== Time course of lipid species in human U2OS cells after dimerizer-induced PERK activation (positive-mode LC-MS) ==

U2OS osteosarcoma cells expressing an engineered, dimerizer-activated PERK (Dmr-PERK) were treated with 0.05 nM AP20187 and harvested at 0, 1, 2, 4, 8 and 24 h. PERK phosphorylates eIF2α, which slows general protein synthesis and drives the integrated stress response, including the transcription factor ATF4. Using this tool switches on the response selectively, without the other branches of ER stress signalling. Unlike the usual picture of ATF4 as the main effector, the study found that ATF4 drives only a small subset of the response and that the reorganization of the lipidome, including triglyceride build-up, is ATF4-independent.

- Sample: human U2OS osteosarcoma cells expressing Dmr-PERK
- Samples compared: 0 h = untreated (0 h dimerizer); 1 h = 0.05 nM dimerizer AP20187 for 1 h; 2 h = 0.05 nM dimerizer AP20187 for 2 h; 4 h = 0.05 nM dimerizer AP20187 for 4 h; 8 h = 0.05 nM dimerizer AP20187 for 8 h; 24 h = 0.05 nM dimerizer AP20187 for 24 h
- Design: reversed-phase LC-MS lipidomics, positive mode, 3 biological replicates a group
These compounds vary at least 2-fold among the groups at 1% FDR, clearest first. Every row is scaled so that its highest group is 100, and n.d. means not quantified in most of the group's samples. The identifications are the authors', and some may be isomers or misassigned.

name	0 h	1 h	2 h	4 h	8 h	24 h
CE 22:4	12	10	18	16	51	100
CE 24:4	11	10	16	15	53	100
CE 22:5	18	17	25	25	67	100
TG 16:0_18:0_22:4	15	15	21	20	50	100
TG 18:0_18:0_20:4	22	19	26	34	62	100
TG 16:0_18:0_20:4	16	17	24	28	56	100
TG 16:0_22:5_20:0	14	15	21	19	45	100
CE 24:5	17	14	23	21	65	100
PE P-16:0/16:0	93	99	100	91	60	25
TG 16:0_22:5_18:0	19	19	23	24	49	100
TG 16:0_18:1_22:3	17	17	22	21	53	100
TG 16:0_20:4_18:0	19	19	28	33	53	100
TG 18:0_18:1_22:4	20	20	24	24	55	100
PC 42:1	94	100	97	91	56	27
PE P-18:0/16:0	94	100	97	90	69	30
TG 16:0_24:6_20:3	19	19	23	23	51	100
TG 16:0_18:2_24:4	22	21	26	29	56	100
TG 16:0_16:0_22:4	26	24	31	31	57	100
TG 18:0_18:1_20:4	23	23	32	38	62	100
CE 20:3	20	20	26	25	60	100
TG 14:0_18:0_20:4	21	21	30	33	57	100
PC 44:2	89	96	100	88	60	29
TG 18:0_20:5_22:4	20	20	30	36	61	100
TG 16:0_20:1_20:4	23	22	31	38	65	100
TG 18:0_18:2_22:6	23	22	29	32	48	100
TG 16:0_18:0_22:6	23	24	28	31	59	100
TG 16:0_22:5_20:4	24	21	33	32	54	100
TG 16:0_18:0_22:3	27	24	28	30	53	100
TG 16:0_18:0_22:5	21	21	26	27	56	100
TG 18:1_22:4_22:5	23	20	25	24	54	100
TG 16:0_20:1_20:3	24	25	30	32	57	100
TG 18:1_18:1_20:3	30	23	33	35	55	100
PE 14:0_16:0	100	95	96	94	51	33
TG 18:0_18:1_22:5	25	25	35	33	55	100
TG 16:0_18:2_20:3	23	26	32	37	63	100
TG 18:2_20:3_20:4	24	23	30	32	60	100
TG 16:0_18:1_22:4	24	24	29	28	54	100
PE 16:1_18:1	97	100	94	99	59	31
TG 18:1_18:2_22:3	24	22	27	31	60	100
TG 16:1_18:1_22:3	27	26	30	37	64	100
TG 18:0_18:1_18:3	25	26	28	33	64	100
TG 18:1_20:4_22:5	25	25	34	34	62	100
TG 18:1_20:3_22:6	25	25	34	36	62	100
PC 16:0_16:0	83	94	100	91	66	36
TG 16:0_18:0_24:5	24	25	35	36	69	100
PC 15:1_18:1	91	100	99	93	64	36
TG 18:1_18:2_22:4	34	30	41	41	67	100
TG 18:1_18:1_22:6	25	25	32	35	60	100
TG 16:0_18:1_20:3	29	28	34	36	63	100
TG 18:2_22:4_22:5	25	25	30	28	68	100
TG 14:0_16:0_24:5	30	30	36	39	62	100
PC 40:1	93	97	100	94	68	35
TG 18:0_20:4_22:6	28	27	40	38	63	100
TG 16:0_16:0_20:4	26	27	36	41	65	100
TG 18:1_20:1_22:5	29	27	33	32	60	100
TG 18:1_18:1_22:4	31	28	35	40	67	100
TG 18:0_18:1_22:6	29	28	36	36	57	100
PE 16:0_18:1	85	98	100	95	63	38
PE 18:1_19:1	88	100	94	92	64	36
TG 16:0_18:0_20:5	21	34	26	28	53	100
TG 16:0_22:4_22:6	26	26	32	30	61	100
TG 16:0_18:0_20:1	30	29	37	38	62	100
TG 16:1_18:1_22:5	33	32	41	44	60	100
TG 18:1_18:1_22:5	36	32	43	44	68	100
TG 16:0_18:1_20:0	31	33	38	40	58	100
TG 16:0_16:3_18:1	30	32	41	45	68	100
TG 16:1_20:4_22:5	27	30	34	43	69	100
TG 16:0_16:0_20:3	33	33	37	43	66	100
TG 14:0_22:5_18:0	31	32	37	41	63	100
TG 14:0_16:0_20:4	30	32	42	44	67	100
PC 16:0/14:0	89	100	96	95	65	37
TG 16:0_24:4_18:1	28	27	32	31	63	100
TG 18:1_20:4_22:6	30	31	39	38	65	100
PS 22:4_22:6	92	96	100	86	56	32
PC 15:2_18:1	96	95	100	91	68	42
PC 42:6	92	92	100	88	62	41
TG 18:1_18:2_22:5	30	29	35	35	67	100
TG 16:0_18:0_18:1	39	35	41	43	61	100
PC 20:4_15:1	89	100	98	87	62	39
PC 14:0_16:0	89	100	98	98	67	39
TG 16:0_18:1_22:5	32	33	38	43	65	100
DG 18:0_20:5	87	100	90	85	46	36
PC 30:2	90	95	100	94	56	34
PC 30:0	88	100	98	98	67	39
PC 20:5_26:0	94	92	100	88	70	38
TG 16:0_20:4_22:6	30	27	42	38	67	100
TG 18:0_18:1_22:3	30	30	33	35	63	100
TG 16:0_22:5_18:1	35	36	45	46	66	100
TG 16:0_22:4_20:3	34	33	39	41	71	100
TG 14:0_18:1_22:4	31	32	37	40	64	100
TG 18:0_18:2_22:4	34	31	43	41	60	100
PS 18:1_20:4	88	100	73	82	30	26
CE 22:6	37	37	44	44	74	100
TG 16:0_18:2_22:6	34	32	40	43	64	100
TG 16:0_18:1_20:1	37	36	38	42	70	100
TG 16:0_20:1_18:1	38	39	45	46	65	100
TG 14:0_22:6_22:4	30	29	41	39	70	100
TG 16:0_22:3_18:0	34	35	35	42	65	100
TG 14:0_18:0_20:1	35	34	38	41	70	100
Cer 20:1;O2/24:1	94	100	97	96	64	42
PG 22:6_22:6	98	100	100	97	59	34
TG 18:1_20:3_20:4	40	34	49	43	64	100
TG 14:0_22:4_22:6	32	30	41	41	70	100
PC 14:0_14:0	91	100	100	93	64	43
PC 37:6	100	99	98	89	61	44
TG 16:0_18:0_18:2	38	39	42	43	65	100
TG 16:0_16:1_20:4	36	37	48	46	67	100
PC 20:1_12:1	96	100	87	98	63	39
PC 18:1_15:2	100	99	96	92	70	44
TG 16:0_22:4_18:3	34	35	41	44	71	100
DG 18:1_16:1	91	100	91	82	63	41
TG 18:1_22:4_22:6	32	30	37	37	65	100
PC 18:1_17:2	85	100	92	90	62	39
TG 14:0_16:0_22:5	36	38	48	48	69	100
TG 14:0_18:0_22:6	41	43	46	54	71	100
DG 20:4_18:1	93	100	87	85	51	39
TG 16:0_22:6_16:0	43	41	50	49	66	100
TG 16:0_16:0_22:6	44	40	51	51	66	100
TG 18:1_22:5_22:6	35	34	47	38	68	100
TG 16:1_18:1_18:3	38	39	45	48	69	100
DG 16:0_22:5	97	100	89	91	52	39
TG 16:0_22:4_14:0	44	39	46	49	63	100
TG 16:0_16:1_22:5	44	37	50	56	64	100
TG 14:0_18:1_20:3	41	41	43	47	68	100
TG 16:0_20:0_20:1	40	41	43	48	65	100
TG 16:0_20:5_20:4	34	39	57	48	67	100
TG 16:1_18:0_16:0	43	47	52	56	77	100
TG 16:0_20:4_22:4	40	38	44	42	69	100
TG 16:0_18:2_20:4	41	40	49	54	72	100
TG 16:0_22:6_18:1	45	43	52	54	66	100
TG 14:0_22:4_16:0	42	42	45	51	73	100
TG 18:1_20:2_22:4	35	39	42	48	76	100
TG 14:0_20:1_22:1	45	44	48	53	70	100
TG 16:0_18:2_18:1	42	42	45	53	74	100
TG 16:0_18:1_22:6	45	45	55	56	66	100
TG 18:0_18:1_20:1	48	45	54	48	61	100
TG 16:1_16:0_24:1	45	44	48	53	69	100
TG 16:0_16:1_18:0	51	49	56	59	74	100
TG 16:0_18:1_18:2	44	43	47	51	75	100
DG 18:0_22:6	95	100	98	78	48	38
TG 16:1_18:0_18:2	44	45	47	50	74	100
DG 22:6_18:0	100	99	96	80	46	40
TG 14:0_18:2_22:5	40	42	51	53	72	100
TG 16:0_18:2_20:2	51	50	56	58	79	100
TG 16:3_18:1_18:2	42	48	54	57	80	100
TG 16:1_18:2_20:4	42	44	53	56	80	100
TG 16:0_18:1_20:4	57	54	54	49	68	100
TG 16:0_20:5_16:1	44	47	58	65	79	100
TG 18:1/18:1/18:2	51	50	56	58	80	100
TG 16:0_16:1_20:1	50	51	52	57	75	100
TG 16:1_18:1_18:2	47	50	55	64	86	100
TG 14:0_20:4_16:1	48	55	65	65	76	100
TG 16:0_18:1_24:0	53	48	54	58	71	100
TG 18:1_18:1_24:0	50	50	54	52	70	100

Triglycerides carrying long polyunsaturated chains (20:4, 22:4, 22:5, 22:6), together with cholesteryl esters such as CE 22:4 and CE 24:4, change little through 4 h, then climb and are highest at 24 h. This pattern points to neutral lipid storage, the material of lipid droplets. A smaller set of species, including the ether lipids PE P-16:0/16:0 and PE P-18:0/16:0, stays flat for the first few hours and then falls by 24 h.